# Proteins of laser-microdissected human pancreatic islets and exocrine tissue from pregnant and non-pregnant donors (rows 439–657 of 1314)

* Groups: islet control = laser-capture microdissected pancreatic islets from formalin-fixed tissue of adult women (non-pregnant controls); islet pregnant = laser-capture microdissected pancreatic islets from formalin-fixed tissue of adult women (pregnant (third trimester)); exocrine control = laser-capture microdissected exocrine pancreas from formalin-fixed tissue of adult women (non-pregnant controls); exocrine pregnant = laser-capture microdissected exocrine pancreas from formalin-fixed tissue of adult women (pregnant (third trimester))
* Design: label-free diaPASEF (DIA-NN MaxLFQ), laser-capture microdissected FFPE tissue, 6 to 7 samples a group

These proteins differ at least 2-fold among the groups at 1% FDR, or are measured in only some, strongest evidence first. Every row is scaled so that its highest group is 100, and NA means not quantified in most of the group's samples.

| Gene | Description | islet control | islet pregnant | exocrine control | exocrine pregnant |
| --- | --- | --- | --- | --- | --- |
| RPS4X | Small ribosomal subunit protein eS4, X isoform | 34 | 31 | 95 | 100 |
| KBTBD11 | Kelch repeat and BTB domain-containing protein 11 | 34 | 43 | 89 | 100 |
| TOMM34 | Mitochondrial import receptor subunit TOM34 | 100 | 99 | 41 | 42 |
| RPN2 | Dolichyl-diphosphooligosaccharide--protein glycosyltransferase subunit 2 | 41 | 35 | 100 | 98 |
| EGFR | Epidermal growth factor receptor | 39 | 29 | 100 | 82 |
| PRXL2C | Peroxiredoxin-like 2C | 100 | 88 | 38 | 40 |
| CA8 | Carbonic anhydrase-related protein | 100 | 99 | 24 | 30 |
| SMPDL3B | Acid sphingomyelinase-like phosphodiesterase 3b | 29 | 31 | 97 | 100 |
| MAT2A | S-adenosylmethionine synthase isoform type-2 | 42 | 35 | 100 | 97 |
| S100A13 | Protein S100-A13 | 34 | 28 | 100 | 78 |
| ARFGEF3 | Brefeldin A-inhibited guanine nucleotide-exchange protein 3 | 92 | 100 | 38 | 41 |
| SIPA1L3 | Signal-induced proliferation-associated 1-like protein 3 | 94 | 100 | 37 | 42 |
| ACYP2 | Acylphosphatase-2 | 87 | 100 | 39 | 42 |
| RPL17 | Large ribosomal subunit protein uL22 | 29 | 29 | 87 | 100 |
| RPL23A | Large ribosomal subunit protein uL23 | 32 | 31 | 83 | 100 |
| VWA5A | von Willebrand factor A domain-containing protein 5A | 87 | 100 | 38 | 35 |
| SLC38A5 | Sodium-coupled neutral amino acid transporter 5 | 26 | NA | 100 | 97 |
| RPN1 | Dolichyl-diphosphooligosaccharide--protein glycosyltransferase subunit 1 | 38 | 33 | 100 | 100 |
| RPS20 | Small ribosomal subunit protein uS10 | 35 | 32 | 98 | 100 |
| SMARCA1 | SWI/SNF-related matrix-associated actin-dependent regulator of chromatin subfamily A member 1 | 86 | 100 | 40 | 42 |
| CAT | Catalase | 46 | 38 | 100 | 89 |
| RUFY3 | Protein RUFY3 | 96 | 100 | 37 | 39 |
| DNPH1 | 5-hydroxymethyl-dUMP N-hydrolase | 36 | 43 | 100 | 96 |
| PACSIN3 | Protein kinase C and casein kinase substrate in neurons protein 3 | 41 | 30 | 88 | 100 |
| ACACA | Acetyl-CoA carboxylase 1 | 82 | 100 | 36 | 35 |
| ABHD14A | Protein ABHD14A | 63 | 100 | NA | 22 |
| CCNYL1 | Cyclin-Y-like protein 1 | 35 | 33 | 80 | 100 |
| RPL8 | Large ribosomal subunit protein uL2 | 34 | 31 | 81 | 100 |
| RPS16 | Small ribosomal subunit protein uS9 | 36 | 35 | 88 | 100 |
| KHDRBS3 | KH domain-containing, RNA-binding, signal transduction-associated protein 3 | 100 | 91 | 38 | 42 |
| HRAS | GTPase HRas | 100 | 96 | 49 | 39 |
| RPF2 | Ribosome production factor 2 homolog | 35 | 36 | 99 | 100 |
| TIMP2 | Metalloproteinase inhibitor 2 | 81 | 100 | 29 | NA |
| GGACT | Gamma-glutamylaminecyclotransferase | 38 | 27 | 99 | 100 |
| RPL22 | Large ribosomal subunit protein eL22 | 35 | 34 | 85 | 100 |
| MAPT | Microtubule-associated protein tau | 100 | 100 | 33 | 31 |
| ARHGAP1 | Rho GTPase-activating protein 1 | 91 | 100 | 33 | 37 |
| TBCC | Tubulin-specific chaperone C | 99 | 100 | 43 | 42 |
| YAP1 | Transcriptional coactivator YAP1 | 33 | 36 | 100 | 88 |
| GCH1 | GTP cyclohydrolase 1 | 96 | 100 | 15 | 39 |
| FUCA1 | Tissue alpha-L-fucosidase | 68 | 100 | 36 | 37 |
| RPS8 | Small ribosomal subunit protein eS8 | 36 | 32 | 95 | 100 |
| CYP2U1 | Cytochrome P450 2U1 | 100 | 90 | 25 | 42 |
| GALM | Galactose mutarotase | 40 | 25 | 100 | 98 |
| SIDT2 | SID1 transmembrane family member 2 | 35 | 29 | 100 | 79 |
| RPS15A | Small ribosomal subunit protein uS8 | 34 | 34 | 94 | 100 |
| ME2 | NAD-dependent malic enzyme, mitochondrial | 88 | 100 | 41 | 38 |
| FOXO3 | Forkhead box protein O3 | 46 | 37 | 100 | 96 |
| DHRS3 | Short-chain dehydrogenase/reductase 3 | 36 | 19 | 89 | 100 |
| TCAF2 | TRPM8 channel-associated factor 2 | 92 | 100 | 19 | NA |
| OPLAH | 5-oxoprolinase | 31 | 31 | 87 | 100 |
| DGKZ | Diacylglycerol kinase zeta | 90 | 100 | 37 | 39 |
| FRAS1 | Extracellular matrix organizing protein FRAS1 | 33 | 24 | 78 | 100 |
| THEM5 | Acyl-coenzyme A thioesterase THEM5 | 34 | 25 | 100 | 74 |
| ANTXR2 | Anthrax toxin receptor 2 | 44 | 35 | 100 | 91 |
| ADHFE1 | Hydroxyacid-oxoacid transhydrogenase, mitochondrial | 27 | 26 | 91 | 100 |
| TBCB | Tubulin-folding cofactor B | 100 | 98 | 39 | 38 |
| SARDH | Sarcosine dehydrogenase, mitochondrial | 27 | 33 | 100 | 97 |
| RFT1 | Man(5)GlcNAc(2)-PP-dolichol translocation protein RFT1 | 40 | 33 | 72 | 100 |
| S100A4 | Protein S100-A4 | 41 | 25 | 100 | 71 |
| SCRN1 | Secernin-1 | 94 | 100 | 45 | 41 |
| KRT8 | Keratin, type II cytoskeletal 8 | 38 | 32 | 100 | 95 |
| TMEM17 | Transmembrane protein 17 | 100 | 100 | 29 | 32 |
| JUN | Transcription factor Jun | 40 | 34 | 91 | 100 |
| GSTP1 | Glutathione S-transferase P | 40 | 35 | 100 | 94 |
| RPL7 | Large ribosomal subunit protein uL30 | 38 | 33 | 97 | 100 |
| ANXA7 | Annexin A7 | 93 | 100 | 47 | 42 |
| GNE | Bifunctional UDP-N-acetylglucosamine 2-epimerase/N-acetylmannosamine kinase | 100 | 100 | 48 | 42 |
| RPL4 | Large ribosomal subunit protein uL4 | 36 | 32 | 90 | 100 |
| ARSL | Arylsulfatase L | 20 | 15 | 65 | 100 |
| NFASC | Neurofascin | 77 | 100 | 21 | 21 |
| SRPRB | Signal recognition particle receptor subunit beta | 41 | 28 | 97 | 100 |
| GCLM | Glutamate--cysteine ligase regulatory subunit | 98 | 100 | 41 | 40 |
| PDK3 | [Pyruvate dehydrogenase (acetyl-transferring)] kinase isozyme 3, mitochondrial | 86 | 100 | 39 | 42 |
| CHID1 | Chitinase domain-containing protein 1 | 29 | 36 | 72 | 100 |
| RCN1 | Reticulocalbin-1 | 100 | 100 | 45 | 39 |
| RBBP4 | Histone-binding protein RBBP4 | 100 | 81 | 40 | 42 |
| SLC39A11 | Zinc transporter ZIP11 | 35 | 32 | 82 | 100 |
| NFIB | Nuclear factor 1 B-type | 43 | 35 | 100 | 97 |
| HSD3B7 | 3 beta-hydroxysteroid dehydrogenase type 7 | 34 | 23 | 81 | 100 |
| CDCP1 | CUB domain-containing protein 1 | 66 | 100 | 34 | 34 |
| RPS7 | Small ribosomal subunit protein eS7 | 41 | 34 | 84 | 100 |
| INPP4A | Inositol polyphosphate-4-phosphatase type I A | 100 | 99 | 40 | 40 |
| VPS26B | Vacuolar protein sorting-associated protein 26B | 85 | 100 | 42 | 40 |
| TMEM30B | Cell cycle control protein 50B | 36 | 36 | 90 | 100 |
| ABI2 | Abl interactor 2 | 93 | 100 | 36 | 40 |
| MSI1 | RNA-binding protein Musashi homolog 1 | 82 | 100 | 34 | 41 |
| KIF3A | Kinesin-like protein KIF3A | 97 | 100 | 43 | 50 |
| RPS19 | Small ribosomal subunit protein eS19 | 38 | 33 | 89 | 100 |
| DPM1 | Dolichol-phosphate mannosyltransferase subunit 1 | 39 | 35 | 98 | 100 |
| ANXA2 | Annexin A2 | 43 | 32 | 100 | 86 |
| OSCP1 | Protein OSCP1 | 84 | 100 | 43 | 40 |
| EPB41L4B | Band 4.1-like protein 4B | 42 | 43 | 100 | 90 |
| UAP1 | UDP-N-acetylhexosamine pyrophosphorylase | 39 | 34 | 100 | 96 |
| VAMP8 | Vesicle-associated membrane protein 8 | 44 | 39 | 100 | 92 |
| RACK1 | Small ribosomal subunit protein RACK1 | 38 | 34 | 96 | 100 |
| CPA3 | Mast cell carboxypeptidase A | 28 | 16 | 100 | 57 |
| UBL3 | Ubiquitin-like protein 3 | 30 | 43 | 100 | 68 |
| TMEM30A | Cell cycle control protein 50A | 100 | 90 | 43 | 42 |
| RPL37A | Large ribosomal subunit protein eL43 | 33 | 33 | 85 | 100 |
| USP11 | Ubiquitin carboxyl-terminal hydrolase 11 | 97 | 100 | 46 | 43 |
| SORBS2 | Sorbin and SH3 domain-containing protein 2 | 47 | 35 | 100 | 92 |
| INSR | Insulin receptor | 37 | 32 | 100 | 97 |
| FHIP1A | FHF complex subunit HOOK-interacting protein 1A | 41 | 32 | 84 | 100 |
| RPS28 | Small ribosomal subunit protein eS28 | 34 | 36 | 98 | 100 |
| B4GAT1 | Beta-1,4-glucuronyltransferase 1 | 70 | 100 | 39 | 50 |
| TCAF1 | TRPM8 channel-associated factor 1 | 100 | 95 | 37 | 41 |
| RPS15 | Small ribosomal subunit protein uS19 | 33 | 35 | 100 | 94 |
| RPS14 | Small ribosomal subunit protein uS11 | 37 | 35 | 99 | 100 |
| EIF2S3 | Eukaryotic translation initiation factor 2 subunit 3 | 42 | 38 | 90 | 100 |
| TMOD1 | Tropomodulin-1 | 82 | 100 | 35 | 34 |
| PDIA5 | Protein disulfide-isomerase A5 | 34 | 34 | 100 | 95 |
| PGGHG | Protein-glucosylgalactosylhydroxylysine glucosidase | 37 | 17 | 100 | 39 |
| RPS9 | Small ribosomal subunit protein uS4 | 39 | 36 | 97 | 100 |
| GPRIN3 | G protein-regulated inducer of neurite outgrowth 3 | 100 | 100 | 40 | 41 |
| ABAT | 4-aminobutyrate aminotransferase, mitochondrial | 33 | 27 | 100 | 87 |
| RPL7A | Large ribosomal subunit protein eL8 | 35 | 34 | 93 | 100 |
| DYNC1I1 | Cytoplasmic dynein 1 intermediate chain 1 | 100 | 95 | 15 | NA |
| MTHFD1 | C-1-tetrahydrofolate synthase, cytoplasmic | 43 | 36 | 96 | 100 |
| RPS5 | Small ribosomal subunit protein uS7 | 39 | 35 | 94 | 100 |
| CASP6 | Caspase-6 | 43 | 41 | 89 | 100 |
| RPL27 | Large ribosomal subunit protein eL27 | 36 | 35 | 88 | 100 |
| RPL19 | Large ribosomal subunit protein eL19 | 35 | 35 | 91 | 100 |
| SERPINA3 | Alpha-1-antichymotrypsin | 18 | 34 | 100 | 65 |
| CTSG | Cathepsin G | 29 | 16 | 100 | 44 |
| PMM2 | Phosphomannomutase 2 | 35 | 32 | 100 | 92 |
| PIGG | GPI ethanolamine phosphate transferase 2, catalytic subunit | 77 | 100 | 37 | 37 |
| SVIP | Small VCP/p97-interacting protein | 86 | 100 | 41 | 40 |
| RASSF5 | Ras association domain-containing protein 5 | 100 | 73 | 42 | 36 |
| BDH2 | Dehydrogenase/reductase SDR family member 6 | 39 | 36 | 100 | 86 |
| MAPRE2 | Microtubule-associated protein RP/EB family member 2 | 100 | 92 | 48 | 51 |
| ACSF2 | Medium-chain acyl-CoA ligase ACSF2, mitochondrial | 38 | 26 | 100 | 98 |
| ABCC9 | ATP-binding cassette sub-family C member 9 | 100 | 95 | 39 | 48 |
| OCIAD2 | OCIA domain-containing protein 2 | 85 | 100 | 38 | 46 |
| MUC1 | Mucin-1 | 35 | 21 | 82 | 100 |
| TATDN1 | Deoxyribonuclease TATDN1 | 41 | 36 | 99 | 100 |
| MAT1A | S-adenosylmethionine synthase isoform type-1 | 21 | 23 | 100 | 99 |
| NDUFA4 | Cytochrome c oxidase subunit NDUFA4 | 48 | 34 | 97 | 100 |
| HKDC1 | Hexokinase HKDC1 | 40 | 41 | 94 | 100 |
| FAU | Ubiquitin-like FUBI-ribosomal protein eS30 fusion protein | 32 | 30 | 51 | 100 |
| SCD5 | Stearoyl-CoA desaturase 5 | 90 | 100 | 39 | 42 |
| CYP27A1 | Sterol 26-hydroxylase, mitochondrial | 99 | 100 | 31 | 43 |
| LYN | Tyrosine-protein kinase Lyn | 39 | 37 | 100 | 85 |
| DNAJC5 | DnaJ homolog subfamily C member 5 | 91 | 100 | 47 | 35 |
| FAM120B | Constitutive coactivator of peroxisome proliferator-activated receptor gamma | 71 | 100 | 42 | 46 |
| TPST1 | Protein-tyrosine sulfotransferase 1 | 87 | 100 | 45 | 31 |
| CHM | Rab proteins geranylgeranyltransferase component A 1 | 100 | 93 | 43 | 41 |
| ACAD11 | Acyl-CoA dehydrogenase family member 11 | 93 | 100 | 37 | 39 |
| PITPNM1 | Membrane-associated phosphatidylinositol transfer protein 1 | 100 | 88 | 38 | 42 |
| ABLIM2 | Actin-binding LIM protein 2 | 86 | 100 | 41 | 56 |
| FASN | Fatty acid synthase | 85 | 100 | 28 | 28 |
| YBX1 | Y-box-binding protein 1 | 35 | 34 | 100 | 82 |
| HSPA4L | Heat shock 70 kDa protein 4L | 98 | 100 | 44 | 42 |
| ANGEL1 | Protein angel homolog 1 | 98 | 100 | 37 | 46 |
| CAMK2D | Calcium/calmodulin-dependent protein kinase type II subunit delta | 88 | 100 | 45 | 40 |
| RPS3A | Small ribosomal subunit protein eS1 | 39 | 36 | 98 | 100 |
| RHOT1 | Mitochondrial Rho GTPase 1 | 100 | 92 | 42 | 42 |
| RPL21 | Large ribosomal subunit protein eL21 | 35 | 33 | 85 | 100 |
| GMDS | GDP-mannose 4,6 dehydratase | 41 | 41 | 83 | 100 |
| ZNF622 | Cytoplasmic 60S subunit biogenesis factor ZNF622 | 45 | 35 | 100 | 93 |
| TMEM63A | Mechanosensitive cation channel TMEM63A | 33 | 21 | 100 | 90 |
| ARMCX1 | Armadillo repeat-containing X-linked protein 1 | 100 | 100 | 43 | 48 |
| ITGB4 | Integrin beta-4 | 49 | 39 | 100 | 89 |
| RPS2 | Small ribosomal subunit protein uS5 | 39 | 36 | 99 | 100 |
| CNRIP1 | CB1 cannabinoid receptor-interacting protein 1 | 93 | 100 | 47 | 34 |
| PPM1L | Protein phosphatase 1L | 81 | 100 | 48 | 41 |
| ALG3 | Dol-P-Man:Man(5)GlcNAc(2)-PP-Dol alpha-1,3-mannosyltransferase | 46 | 36 | 95 | 100 |
| TOLLIP | Toll-interacting protein | 90 | 100 | 46 | 45 |
| CADPS2 | Calcium-dependent secretion activator 2 | 43 | 42 | 88 | 100 |
| LRP11 | Low-density lipoprotein receptor-related protein 11 | 93 | 100 | 34 | 41 |
| SEC11A | Signal peptidase complex catalytic subunit SEC11A | 40 | 37 | 82 | 100 |
| C11orf54 | Ester hydrolase C11orf54 | 40 | 34 | 100 | 93 |
| RPL3 | Large ribosomal subunit protein uL3 | 37 | 35 | 93 | 100 |
| GABARAPL2 | Gamma-aminobutyric acid receptor-associated protein-like 2 | 100 | 96 | 47 | 36 |
| LRIG1 | Leucine-rich repeats and immunoglobulin-like domains protein 1 | 44 | 38 | 100 | 82 |
| EEF1D | Elongation factor 1-delta | 35 | 37 | 100 | 99 |
| EEF2K | Eukaryotic elongation factor 2 kinase | 40 | 33 | 85 | 100 |
| TCEA3 | Transcription elongation factor A protein 3 | 37 | 32 | 90 | 100 |
| PKM | Pyruvate kinase PKM | 74 | 100 | 41 | 34 |
| RPLP0 | Large ribosomal subunit protein uL10 | 42 | 39 | 100 | 97 |
| NUCB1 | Nucleobindin-1 | 86 | 100 | 43 | 37 |
| DNM1L | Dynamin-1-like protein | 100 | 97 | 43 | 47 |
| NAPB | Beta-soluble NSF attachment protein | 94 | 100 | 28 | NA |
| EIF4EBP1 | Eukaryotic translation initiation factor 4E-binding protein 1 | 30 | 26 | 77 | 100 |
| SCLY | Selenocysteine lyase | 30 | 31 | 81 | 100 |
| LMAN2 | Vesicular integral-membrane protein VIP36 | 35 | 37 | 100 | 100 |
| GRB10 | Growth factor receptor-bound protein 10 | 54 | 43 | 100 | 98 |
| SHMT2 | Serine hydroxymethyltransferase, mitochondrial | 39 | 36 | 95 | 100 |
| SDF4 | 45 kDa calcium-binding protein | 93 | 100 | 47 | 43 |
| RPL31 | Large ribosomal subunit protein eL31 | 41 | 36 | 92 | 100 |
| TSPAN15 | Tetraspanin-15 | 30 | 48 | 100 | 90 |
| ACADL | Long-chain specific acyl-CoA dehydrogenase, mitochondrial | 27 | 19 | 75 | 100 |
| PDK2 | [Pyruvate dehydrogenase (acetyl-transferring)] kinase isozyme 2, mitochondrial | 38 | 41 | 80 | 100 |
| LYSMD1 | LysM and putative peptidoglycan-binding domain-containing protein 1 | 87 | 100 | 44 | 38 |
| GPT2 | Alanine aminotransferase 2 | 21 | NA | 98 | 100 |
| ALG14 | UDP-N-acetylglucosamine transferase subunit ALG14 | 34 | 34 | 87 | 100 |
| SH3GL2 | Endophilin-A1 | 100 | 92 | 33 | 34 |
| RPL28 | Large ribosomal subunit protein eL28 | 33 | 33 | 100 | 99 |
| NME3 | Nucleoside diphosphate kinase 3 | 94 | 100 | 42 | 43 |
| GIT2 | ARF GTPase-activating protein GIT2 | 45 | 40 | 100 | 94 |
| RPS23 | Small ribosomal subunit protein uS12 | 38 | 35 | 74 | 100 |
| MADD | MAP kinase-activating death domain protein | 88 | 100 | 42 | 46 |
| RPS3 | Small ribosomal subunit protein uS3 | 41 | 39 | 95 | 100 |
| BBLN | Bublin coiled-coil protein | 100 | 89 | 36 | 46 |
| RPL13A | Large ribosomal subunit protein uL13 | 39 | 36 | 91 | 100 |
| DCN | Decorin | 37 | 46 | 100 | 82 |
| UST | Uronyl 2-sulfotransferase | NA | 20 | 66 | 100 |
| SLC16A7 | Monocarboxylate transporter 2 | 30 | 26 | 100 | 95 |
| DNAJC21 | DnaJ homolog subfamily C member 21 | 47 | 44 | 93 | 100 |
| SNAP23 | Synaptosomal-associated protein 23 | 44 | 36 | 100 | 86 |
| RPS6 | Small ribosomal subunit protein eS6 | 37 | 35 | 95 | 100 |
| DRG1 | Developmentally-regulated GTP-binding protein 1 | 50 | 41 | 100 | 99 |
| NFIA | Nuclear factor 1 A-type | 43 | 38 | 100 | 98 |
| CA4 | Carbonic anhydrase 4 | 25 | 30 | 100 | 71 |
| RPS25 | Small ribosomal subunit protein eS25 | 41 | 37 | 94 | 100 |
| ACSS3 | Acyl-CoA synthetase short-chain family member 3, mitochondrial | 33 | 34 | 96 | 100 |
| TANC2 | Protein TANC2 | 96 | 100 | 40 | 39 |
| RPL6 | Large ribosomal subunit protein eL6 | 41 | 36 | 96 | 100 |
| SEPTIN5 | Septin-5 | 100 | 96 | 43 | 44 |